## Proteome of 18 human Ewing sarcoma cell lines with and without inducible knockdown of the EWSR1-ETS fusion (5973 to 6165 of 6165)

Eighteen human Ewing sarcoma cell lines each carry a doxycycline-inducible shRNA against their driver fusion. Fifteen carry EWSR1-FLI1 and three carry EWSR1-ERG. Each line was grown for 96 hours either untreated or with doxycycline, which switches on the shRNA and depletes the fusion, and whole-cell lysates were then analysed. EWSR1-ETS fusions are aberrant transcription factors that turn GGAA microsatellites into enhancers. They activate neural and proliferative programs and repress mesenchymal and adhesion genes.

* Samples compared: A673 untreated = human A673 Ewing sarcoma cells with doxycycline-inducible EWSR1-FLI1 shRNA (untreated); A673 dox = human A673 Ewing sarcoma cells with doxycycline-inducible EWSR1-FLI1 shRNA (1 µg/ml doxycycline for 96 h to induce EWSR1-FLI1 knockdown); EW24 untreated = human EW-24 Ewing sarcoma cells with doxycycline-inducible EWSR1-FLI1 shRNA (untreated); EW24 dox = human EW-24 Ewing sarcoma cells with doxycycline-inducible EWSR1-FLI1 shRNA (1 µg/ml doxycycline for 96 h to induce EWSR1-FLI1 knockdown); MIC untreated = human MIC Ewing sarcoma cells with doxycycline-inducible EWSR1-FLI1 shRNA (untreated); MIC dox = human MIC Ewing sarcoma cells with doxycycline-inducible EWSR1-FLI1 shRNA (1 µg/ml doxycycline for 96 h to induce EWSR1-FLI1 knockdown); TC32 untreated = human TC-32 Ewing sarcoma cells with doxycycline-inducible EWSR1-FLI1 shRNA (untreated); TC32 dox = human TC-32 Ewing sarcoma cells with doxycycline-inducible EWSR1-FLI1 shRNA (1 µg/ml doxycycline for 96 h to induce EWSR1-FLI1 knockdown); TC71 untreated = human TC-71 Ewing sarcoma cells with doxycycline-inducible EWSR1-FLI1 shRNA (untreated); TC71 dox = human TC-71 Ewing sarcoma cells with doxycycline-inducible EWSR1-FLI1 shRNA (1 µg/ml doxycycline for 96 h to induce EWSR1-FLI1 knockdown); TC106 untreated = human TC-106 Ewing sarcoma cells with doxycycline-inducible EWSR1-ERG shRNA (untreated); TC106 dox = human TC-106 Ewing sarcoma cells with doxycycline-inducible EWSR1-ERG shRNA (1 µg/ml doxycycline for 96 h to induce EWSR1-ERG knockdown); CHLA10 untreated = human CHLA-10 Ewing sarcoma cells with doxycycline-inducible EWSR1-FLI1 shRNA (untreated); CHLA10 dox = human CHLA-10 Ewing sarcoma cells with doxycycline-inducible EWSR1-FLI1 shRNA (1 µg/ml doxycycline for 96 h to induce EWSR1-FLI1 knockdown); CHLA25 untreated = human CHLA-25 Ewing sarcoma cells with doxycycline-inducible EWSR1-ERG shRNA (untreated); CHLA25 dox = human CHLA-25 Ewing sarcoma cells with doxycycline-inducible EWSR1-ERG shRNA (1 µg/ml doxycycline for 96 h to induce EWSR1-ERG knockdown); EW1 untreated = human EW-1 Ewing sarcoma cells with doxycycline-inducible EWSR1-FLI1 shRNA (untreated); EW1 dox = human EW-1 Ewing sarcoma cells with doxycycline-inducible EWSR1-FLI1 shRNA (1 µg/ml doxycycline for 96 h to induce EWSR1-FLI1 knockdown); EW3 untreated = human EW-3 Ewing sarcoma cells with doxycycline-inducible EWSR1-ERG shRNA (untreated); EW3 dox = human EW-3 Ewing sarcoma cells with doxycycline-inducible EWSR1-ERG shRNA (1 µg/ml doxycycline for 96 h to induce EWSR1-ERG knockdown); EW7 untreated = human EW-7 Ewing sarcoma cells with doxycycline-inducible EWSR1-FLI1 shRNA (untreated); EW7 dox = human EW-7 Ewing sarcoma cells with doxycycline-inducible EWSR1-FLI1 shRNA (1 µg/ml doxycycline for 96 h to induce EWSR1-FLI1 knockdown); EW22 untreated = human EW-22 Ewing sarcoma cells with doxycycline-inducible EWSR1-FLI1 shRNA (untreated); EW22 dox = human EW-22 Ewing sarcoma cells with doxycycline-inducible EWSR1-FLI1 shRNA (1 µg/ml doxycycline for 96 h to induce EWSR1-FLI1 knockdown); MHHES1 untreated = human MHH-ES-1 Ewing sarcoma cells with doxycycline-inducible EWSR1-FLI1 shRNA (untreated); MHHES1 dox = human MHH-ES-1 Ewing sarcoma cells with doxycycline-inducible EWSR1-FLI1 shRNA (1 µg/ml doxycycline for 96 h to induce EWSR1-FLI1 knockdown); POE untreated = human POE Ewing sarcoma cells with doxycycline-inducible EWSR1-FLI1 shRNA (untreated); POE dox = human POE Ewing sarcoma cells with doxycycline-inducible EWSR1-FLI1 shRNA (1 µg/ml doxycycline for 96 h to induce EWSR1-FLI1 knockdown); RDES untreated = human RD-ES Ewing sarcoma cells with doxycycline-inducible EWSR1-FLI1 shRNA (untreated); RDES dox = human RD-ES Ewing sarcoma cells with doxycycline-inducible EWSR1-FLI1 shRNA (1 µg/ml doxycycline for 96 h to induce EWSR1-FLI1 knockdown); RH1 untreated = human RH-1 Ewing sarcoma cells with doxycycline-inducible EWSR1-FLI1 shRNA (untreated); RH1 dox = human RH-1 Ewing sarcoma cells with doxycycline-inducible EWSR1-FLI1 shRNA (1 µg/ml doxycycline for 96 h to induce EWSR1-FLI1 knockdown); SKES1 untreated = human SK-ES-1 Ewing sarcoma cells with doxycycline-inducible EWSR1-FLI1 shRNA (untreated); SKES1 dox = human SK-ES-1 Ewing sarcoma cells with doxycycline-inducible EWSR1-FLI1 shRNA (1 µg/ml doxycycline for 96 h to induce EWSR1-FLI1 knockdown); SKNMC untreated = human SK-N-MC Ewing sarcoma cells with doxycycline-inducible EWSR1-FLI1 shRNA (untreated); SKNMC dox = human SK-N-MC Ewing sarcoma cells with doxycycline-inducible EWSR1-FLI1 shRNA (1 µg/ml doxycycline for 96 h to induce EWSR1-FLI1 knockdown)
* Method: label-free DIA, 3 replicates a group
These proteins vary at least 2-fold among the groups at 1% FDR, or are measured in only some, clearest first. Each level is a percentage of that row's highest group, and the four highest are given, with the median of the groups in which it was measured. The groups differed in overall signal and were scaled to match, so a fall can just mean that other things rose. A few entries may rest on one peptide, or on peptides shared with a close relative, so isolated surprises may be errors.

* DAPK3	EW22 dox (100), MHHES1 dox (63), EW22 untreated (56), MHHES1 untreated (29)
* AP1S3	TC71 dox (100), A673 untreated (82), A673 dox (45), TC71 untreated (34)
* IRAK4	TC32 dox (100), CHLA10 untreated (86), MHHES1 untreated (82), MHHES1 dox (81), median of 14 (75)
* EFEMP2	A673 dox (100), A673 untreated (31)
* PLXND1	A673 dox (100), EW24 dox (96), TC106 dox (77), POE untreated (73), median of 36 (63)
* TAGLN3	POE dox (100), POE untreated (88), EW3 dox (68), EW3 untreated (37)
* UBN2	EW1 untreated (100), EW24 untreated (97), EW24 dox (96), EW1 dox (80), median of 12 (58)
* MYH2	A673 dox (100), A673 untreated (40)
* ABCA1	SKES1 dox (100), EW22 dox (100), EW22 untreated (97), CHLA25 dox (83), median of 10 (75)
* GAB1	CHLA10 untreated (100), EW1 dox (98), CHLA10 dox (70), EW1 untreated (68), median of 6 (68)
* BLTP3B	TC106 dox (100), TC32 untreated (89), TC106 untreated (86), TC32 dox (68), median of 6 (68)
* SYNJ2BP	A673 untreated (100), A673 dox (95), MIC untreated (88), TC71 dox (86), median of 36 (61)
* TSPAN14	CHLA25 dox (100), CHLA25 untreated (80), EW22 dox (62), EW22 untreated (40)
* MPLKIP	TC71 dox (100), SKES1 dox (49), SKES1 untreated (45), TC71 untreated (41)
* PPTC7	EW3 dox (100), EW3 untreated (98), TC32 untreated (69), TC32 dox (62), median of 6 (62)
* CACTIN	CHLA10 dox (100), EW24 untreated (95), CHLA10 untreated (77), EW24 dox (72), median of 6 (72)
* ZNRF2	EW7 dox (100), EW7 untreated (30)
* OGFRL1	RDES dox (100), RDES untreated (34)
* THBS3	TC71 dox (100), TC71 untreated (31)
* GPC1	A673 dox (100), A673 untreated (60), CHLA10 dox (59), CHLA10 untreated (38)
* LUM	TC106 dox (100), TC106 untreated (90), EW24 untreated (29), EW24 dox (24)
* ELN	CHLA25 untreated (100), CHLA25 dox (28)
* ELP3	TC106 dox (100), EW24 dox (97), A673 dox (92), CHLA10 dox (86), median of 36 (50)
* HOXB13	TC32 dox (100), MIC dox (86), EW24 dox (84), MIC untreated (77), median of 6 (77)
* FARS2	TC32 untreated (100), A673 dox (91), TC32 dox (87), CHLA10 dox (52), median of 6 (52)
* RFLNA	RH1 dox (100), RH1 untreated (72), POE dox (72), POE untreated (27)
* RPL22L1	EW7 untreated (100), EW7 dox (63), RDES untreated (46), RDES dox (29)
* KIF13A	EW7 untreated (100), EW7 dox (83), MIC untreated (57), MIC dox (55), median of 12 (49)
* GIMAP4	TC71 untreated (100), CHLA10 dox (91), EW7 untreated (91), EW3 untreated (89), median of 18 (63)
* SNX24	CHLA10 untreated (100), CHLA10 dox (89), SKNMC dox (82), RDES dox (80), median of 10 (63)
* CALB1	CHLA10 untreated (100), CHLA10 dox (49)
* ATP9A	A673 dox (100), A673 untreated (36)
* INPP5F	RDES untreated (100), CHLA25 dox (65), CHLA25 untreated (55), RDES dox (55), median of 6 (55)
* BPTF	TC106 untreated (100), TC71 untreated (93), TC106 dox (85), EW7 untreated (84), median of 30 (56)
* CCDC93	MIC dox (100), MIC untreated (93), CHLA25 untreated (80), MHHES1 untreated (74), median of 20 (53)
* WAS	A673 dox (100), A673 untreated (66), MHHES1 untreated (54), MHHES1 dox (45)
* TRAF6	CHLA10 dox (100), A673 dox (86), A673 untreated (72), CHLA10 untreated (65), median of 8 (55)
* SYNJ2	SKES1 dox (100), SKES1 untreated (95), EW1 dox (92), CHLA10 dox (92), median of 20 (77)
* SYVN1	A673 dox (100), A673 untreated (78), EW1 dox (61), EW22 dox (55), median of 8 (44)
* SLC9A6	CHLA25 dox (100), CHLA25 untreated (96), EW22 dox (92), EW7 dox (83), median of 8 (81)
* UTF1	EW7 untreated (100), EW7 dox (26)
* FBXO6	MIC untreated (100), MHHES1 dox (88), EW22 untreated (69), MIC dox (66), median of 8 (61)
* NANP	EW3 untreated (100), TC71 dox (98), TC71 untreated (90), EW3 dox (82), median of 6 (82)
* PREX1	A673 untreated (100), A673 dox (98), EW7 dox (95), RDES dox (94), median of 34 (66)
* WDR7	TC32 untreated (100), MHHES1 dox (80), EW24 dox (69), MHHES1 untreated (68), median of 12 (62)
* EPHA4	EW3 dox (100), EW3 untreated (88), CHLA10 dox (84), EW24 dox (63), median of 20 (39)
* EPS8	MHHES1 dox (100), MHHES1 untreated (48), A673 dox (26), A673 untreated (24)
* PLCH1	CHLA25 untreated (100), TC106 untreated (93), TC106 dox (93), EW7 untreated (80), median of 36 (59)
* PPARG	EW3 dox (100), EW3 untreated (65), EW22 dox (62), EW22 untreated (50)
* FAM98C	MIC dox (100), MIC untreated (90), TC32 dox (45), TC32 untreated (43)
* OSBPL6	TC32 untreated (100), TC32 dox (95), CHLA10 dox (55), CHLA10 untreated (38)
* RIGI	MHHES1 dox (100), MHHES1 untreated (45)
* KIF16B	TC106 dox (100), EW22 dox (99), EW22 untreated (94), A673 dox (92), median of 8 (79)
* BORCS6	CHLA10 dox (100), CHLA10 untreated (89), SKES1 dox (60), TC32 dox (59), median of 6 (59)
* IFT74	MIC dox (100), CHLA10 untreated (83), CHLA10 dox (82), MIC untreated (66), median of 6 (66)
* COL4A2	MHHES1 dox (100), A673 dox (65), A673 untreated (34), MHHES1 untreated (30)
* DERPC	SKNMC dox (100), SKNMC untreated (86), EW24 untreated (82), EW24 dox (79), median of 26 (65)
* AIF1L	SKNMC dox (100), RH1 untreated (85), SKNMC untreated (76), EW1 dox (74), median of 6 (74)
* SIDT2	EW7 dox (100), A673 dox (90), A673 untreated (52), EW7 untreated (35)
* CNTN3	EW22 dox (100), EW22 untreated (36)
* PI4K2B	EW7 untreated (100), CHLA25 dox (87), EW7 dox (83), EW1 untreated (78), median of 30 (57)
* OPTN	MHHES1 dox (100), POE untreated (81), POE dox (79), A673 dox (71), median of 8 (70)
* FGL2	TC106 dox (100), CHLA25 untreated (54), CHLA25 dox (33), TC106 untreated (32)
* JAM2	CHLA10 dox (100), CHLA10 untreated (42)
* ZMYM2	CHLA25 dox (100), SKES1 dox (85), SKES1 untreated (85), TC71 dox (84), median of 14 (70)
* GHDC	POE untreated (100), POE dox (91), CHLA25 dox (71), A673 dox (66), median of 26 (44)
* STAP2	EW3 untreated (100), A673 untreated (77), EW3 dox (61), A673 dox (39)
* AP5Z1	SKES1 dox (100), CHLA10 dox (81), SKES1 untreated (70), CHLA10 untreated (59), median of 6 (59)
* COX5B	TC106 dox (100), EW3 dox (74), EW7 dox (64), TC106 untreated (63), median of 8 (55)
* SULT1B1	RDES untreated (100), CHLA10 untreated (85), EW7 untreated (83), EW3 dox (66), median of 10 (59)
* PRR12	CHLA10 untreated (100), CHLA10 dox (87), EW3 dox (77), EW3 untreated (74), median of 14 (54)
* NTAQ1	TC106 untreated (100), TC106 dox (57), SKES1 untreated (49), SKES1 dox (25)
* MICALL1	TC32 untreated (100), TC71 untreated (97), TC32 dox (94), RDES untreated (94), median of 24 (66)
* ZNFX1	CHLA10 dox (100), CHLA10 untreated (89), EW22 dox (81), EW22 untreated (61), median of 22 (49)
* SLC30A9	CHLA10 dox (100), EW7 dox (77), CHLA10 untreated (75), SKNMC dox (71), median of 6 (71)
* FHL5	TC106 dox (100), EW1 untreated (100), EW22 dox (99), EW22 untreated (92), median of 34 (72)
* GP2	CHLA25 untreated (100), EW7 untreated (71), CHLA25 dox (71), EW7 dox (43)
* HDDC3	TC32 untreated (100), SKNMC untreated (98), TC32 dox (88), SKNMC dox (81), median of 6 (81)
* CNNM4	EW7 untreated (100), EW7 dox (40)
* MYO1E	EW3 dox (100), RDES dox (79), EW3 untreated (73), RDES untreated (40)
* DMAC2	SKNMC dox (100), SKNMC untreated (94), EW1 dox (54), A673 untreated (53), median of 6 (53)
* CNTN1	SKNMC untreated (100), SKNMC dox (76), TC71 untreated (37), TC71 dox (35)
* RIPK1	TC32 dox (100), TC32 untreated (88), CHLA10 dox (57), CHLA10 untreated (53), median of 6 (53)
* CDK6	RDES dox (100), A673 dox (56), RDES untreated (51), MHHES1 untreated (43), median of 6 (43)
* NAT1	EW3 dox (100), EW3 untreated (96), CHLA25 dox (76), CHLA25 untreated (73), median of 10 (57)
* ZKSCAN8	A673 dox (100), RDES dox (97), A673 untreated (41), RDES untreated (40)
* SSH1	TC71 untreated (100), TC71 dox (98), EW3 dox (76), EW3 untreated (68), median of 6 (68)
* TMLHE	SKES1 dox (100), CHLA10 dox (91), EW7 dox (85), RH1 untreated (73), median of 8 (72)
* CRABP2	SKES1 dox (100), SKES1 untreated (41)
* COX17	TC106 dox (100), TC106 untreated (34)
* BCL2L12	EW7 untreated (100), A673 untreated (90), CHLA10 dox (87), CHLA10 untreated (79), median of 18 (71)
* KIFC3	RDES untreated (100), A673 untreated (74), RDES dox (69), A673 dox (38)
* STS	MHHES1 dox (100), MHHES1 untreated (69), EW3 dox (59), EW3 untreated (42)
* CYP21A2	EW24 dox (100), EW22 dox (96), EW24 untreated (82), EW22 untreated (73), median of 6 (73)
* OSBPL5	A673 dox (100), A673 untreated (42)
* PRRT4	POE untreated (100), POE dox (41)
* FZD2	EW24 dox (100), POE dox (92), EW24 untreated (88), POE untreated (85), median of 14 (62)
* FAM76A	EW24 dox (100), CHLA10 dox (92), SKES1 dox (90), EW24 untreated (89), median of 36 (73)
* UBE2F	EW3 untreated (100), EW3 dox (83), TC71 dox (51), TC71 untreated (29)
* TP63	RH1 dox (100), RH1 untreated (48)
* BRAF	EW22 untreated (100), EW22 dox (95), SKNMC untreated (53), SKNMC dox (46)
* COL21A1	A673 dox (100), A673 untreated (42)
* LAMA5	EW22 dox (100), EW7 dox (87), EW22 untreated (71), SKES1 dox (56), median of 8 (53)
* HIRA	TC71 untreated (100), TC71 dox (91), RH1 untreated (32), RH1 dox (27)
* CARNMT1	TC71 untreated (100), TC71 dox (30)
* COL6A2	RH1 untreated (100), RH1 dox (91), A673 untreated (84), A673 dox (28)
* RGS3	RDES dox (100), MHHES1 untreated (82), RH1 dox (72), POE untreated (68), median of 34 (49)
* TRIQK	MHHES1 dox (100), MHHES1 untreated (81), CHLA10 dox (58), MIC dox (57), median of 6 (57)
* PSTPIP2	RH1 untreated (100), RH1 dox (83), TC71 untreated (75), EW3 dox (74), median of 8 (56)
* MLLT3	EW3 dox (100), EW3 untreated (43)
* RAB3IP	CHLA10 untreated (100), CHLA10 dox (49)
* NTAN1	TC32 dox (100), TC32 untreated (99), EW3 dox (52), EW3 untreated (39)
* DCAF5	CHLA10 dox (100), CHLA10 untreated (75), TC106 dox (69), EW7 dox (53), median of 6 (53)
* MAP3K2	MHHES1 untreated (100), MHHES1 dox (98), A673 dox (84), EW7 dox (77), median of 10 (72)
* MPV17	MIC dox (100), MIC untreated (96), TC71 dox (76), TC71 untreated (74), median of 6 (74)
* RETREG2	CHLA25 dox (100), A673 untreated (95), EW3 dox (85), EW3 untreated (73), median of 10 (63)
* TFE3	RH1 dox (100), RH1 untreated (94), CHLA25 untreated (36), CHLA25 dox (26)
* LACTB	CHLA10 dox (100), CHLA10 untreated (98), A673 dox (60), A673 untreated (45)
* TEX30	TC71 untreated (100), TC71 dox (38)
* THAP12	SKES1 dox (100), SKES1 untreated (97), EW22 dox (94), EW22 untreated (79), median of 6 (79)
* SCAMP4	SKNMC dox (100), SKNMC untreated (97), A673 dox (97), A673 untreated (79), median of 12 (56)
* TSR2	RH1 dox (100), RH1 untreated (91), CHLA25 untreated (81), CHLA25 dox (64), median of 8 (53)
* ITK	EW1 untreated (100), EW1 dox (86), EW24 dox (75), SKNMC untreated (72), median of 14 (65)
* IP6K1	EW7 untreated (100), EW7 dox (99), SKES1 dox (51), SKES1 untreated (43)
* ST6GALNAC1	EW7 dox (100), SKES1 untreated (95), A673 untreated (85), EW7 untreated (84), median of 12 (71)
* CA2	SKES1 dox (100), TC71 dox (95), SKES1 untreated (42), TC71 untreated (31)
* IRF9	A673 dox (100), A673 untreated (41)
* BLTP2	TC106 dox (100), CHLA25 untreated (98), TC106 untreated (51), CHLA25 dox (35)
* PLEKHA5	MHHES1 dox (100), MHHES1 untreated (49)
* ERLIN1	CHLA25 dox (100), RDES dox (94), A673 untreated (84), CHLA25 untreated (82), median of 36 (57)
* A1CF	EW3 dox (100), EW7 dox (90), EW22 untreated (90), EW22 dox (90), median of 24 (62)
* PARVB	TC71 untreated (100), A673 dox (98), TC71 dox (83), A673 untreated (48)
* HNRNPA1	SKNMC dox (100), CHLA25 untreated (86), TC106 untreated (85), TC71 dox (84), median of 36 (64)
* FAM210B	RH1 dox (100), RH1 untreated (84), TC71 dox (81), TC71 untreated (76), median of 8 (57)
* CNOT4	TC32 dox (100), TC32 untreated (99), CHLA10 untreated (61), EW22 dox (59), median of 8 (56)
* BOD1	TC106 dox (100), TC106 untreated (98), EW22 dox (50), SKNMC untreated (49), median of 6 (49)
* CPN1	TC106 dox (100), CHLA10 dox (66), TC106 untreated (61), CHLA10 untreated (38)
* WWTR1	A673 dox (100), A673 untreated (41)
* UBP1	EW7 dox (100), EW7 untreated (38)
* MED31	CHLA10 untreated (100), CHLA10 dox (40)
* PROCR	RH1 dox (100), RH1 untreated (57), TC71 dox (57), TC71 untreated (40)
* FASTKD5	EW1 untreated (100), EW1 dox (95), TC71 dox (71), TC71 untreated (63), median of 8 (53)
* biognosys	CHLA10 dox (100), EW24 dox (93), TC71 dox (84), MIC dox (83), median of 36 (59)
* MAD2L2	CHLA25 untreated (100), EW22 dox (85), SKES1 untreated (82), SKES1 dox (78), median of 8 (69)
* FAT4	CHLA10 dox (100), CHLA10 untreated (95), A673 dox (75), A673 untreated (50)
* ELOVL2	RDES untreated (100), SKNMC untreated (81), CHLA10 dox (76), CHLA10 untreated (75), median of 6 (75)
* PHF2	POE dox (100), POE untreated (67), TC32 untreated (44), MIC untreated (43), median of 6 (43)
* RAB27B	TC106 untreated (100), EW7 dox (93), EW3 dox (67), EW7 untreated (66), median of 10 (48)
* CDR2	EW3 dox (100), EW7 dox (84), EW7 untreated (67), CHLA25 untreated (50), median of 8 (48)
* ACOT2	A673 dox (100), A673 untreated (93), EW3 untreated (42), EW3 dox (39)
* EXT2	A673 dox (100), TC106 dox (98), A673 untreated (80), TC106 untreated (49), median of 6 (49)
* TARBP1	MHHES1 untreated (100), TC71 untreated (75), MHHES1 dox (64), TC71 dox (41)
* GCH1	TC106 untreated (100), TC106 dox (47)
* HMGXB3	CHLA10 dox (100), TC71 dox (96), TC32 dox (88), EW24 dox (87), median of 36 (62)
* KCTD8	RDES untreated (100), RDES dox (60), RH1 dox (53), RH1 untreated (32)
* LY6K	TC71 dox (100), TC71 untreated (42)
* KDM4A	SKNMC untreated (100), SKNMC dox (73), SKES1 dox (50), SKES1 untreated (50)
* CPS1	SKES1 dox (100), SKNMC dox (72), TC106 dox (52), SKNMC untreated (51), median of 6 (51)
* SNX19	RDES untreated (100), RDES dox (95), EW22 untreated (68), EW22 dox (47)
* SLC38A1	CHLA25 dox (100), SKES1 dox (54), SKES1 untreated (51), CHLA25 untreated (48)
* GSDMA	EW22 dox (100), CHLA10 dox (99), EW22 untreated (55), CHLA10 untreated (42)
* VAMP5	SKNMC dox (100), SKNMC untreated (33)
* SLC25A14	EW22 untreated (100), EW22 dox (88), TC106 untreated (79), TC106 dox (65), median of 6 (65)
* ADIPOR1	CHLA10 dox (100), CHLA10 untreated (49)
* MEGF6	EW22 dox (100), EW22 untreated (45)
* ABCA2	SKES1 dox (100), SKES1 untreated (79), CHLA10 untreated (78), TC106 dox (67), median of 8 (57)
* AFAP1L2	EW7 untreated (100), EW3 dox (80), A673 dox (70), A673 untreated (66), median of 6 (66)
* EAPP	EW7 untreated (100), EW7 dox (89), EW3 untreated (82), EW3 dox (79), median of 8 (61)
* MEA1	RH1 dox (100), RH1 untreated (78), CHLA10 dox (47), CHLA10 untreated (47)
* CEP135	TC32 untreated (100), TC71 untreated (100), TC71 dox (93), TC32 dox (93), median of 36 (70)
* PLCB1	CHLA25 dox (100), CHLA25 untreated (60), EW3 untreated (51), EW3 dox (49)
* SPPL2A	A673 dox (100), CHLA25 dox (53), A673 untreated (48), CHLA25 untreated (45)
* RNASEH1	EW3 untreated (100), EW3 dox (75), TC71 untreated (75), TC71 dox (71), median of 10 (58)
* FABP3	RH1 dox (100), RH1 untreated (36)
* FGR	EW7 dox (100), CHLA10 dox (98), TC71 dox (80), SKES1 dox (72), median of 12 (58)
* ACE	SKNMC untreated (100), SKNMC dox (76), EW7 untreated (66), EW7 dox (64), median of 8 (56)
* PTPN6	RH1 dox (100), RH1 untreated (84), EW22 untreated (48), EW22 dox (47)
* RCCD1	EW7 untreated (100), TC71 untreated (94), EW7 dox (87), TC71 dox (50)
* NDUFB2	EW22 dox (100), EW22 untreated (49)
* BLOC1S1	CHLA10 untreated (100), CHLA10 dox (70), SKNMC untreated (54), SKNMC dox (46)
* SFRP1	EW3 dox (100), EW3 untreated (48)
* IFT172	TC106 dox (100), SKNMC dox (87), RDES dox (79), CHLA25 dox (76), median of 22 (61)
* AHDC1	RDES dox (100), EW22 dox (84), RDES untreated (67), EW22 untreated (40)
* DNAJC12	CHLA25 untreated (100), CHLA25 dox (45)
* SLC39A11	RDES dox (100), A673 dox (70), RDES untreated (69), A673 untreated (50)
* KIAA1671	TC71 untreated (100), EW22 untreated (96), TC71 dox (55), EW22 dox (48)
* EHMT2	RH1 dox (100), TC71 untreated (98), RH1 untreated (97), EW7 untreated (96), median of 34 (74)
* MRPL11	CHLA10 dox (100), EW24 untreated (88), A673 untreated (86), EW7 dox (84), median of 36 (68)
* HOXB4	TC106 untreated (100), TC106 dox (47)
* TIMP2	A673 dox (100), A673 untreated (48)
* ARNT	TC32 dox (100), TC32 untreated (84), TC106 untreated (61), TC71 untreated (57), median of 8 (57)
* RMC1	CHLA25 dox (100), EW3 dox (61), CHLA25 untreated (60), EW3 untreated (45)
* SLC27A2	TC71 untreated (100), TC71 dox (49)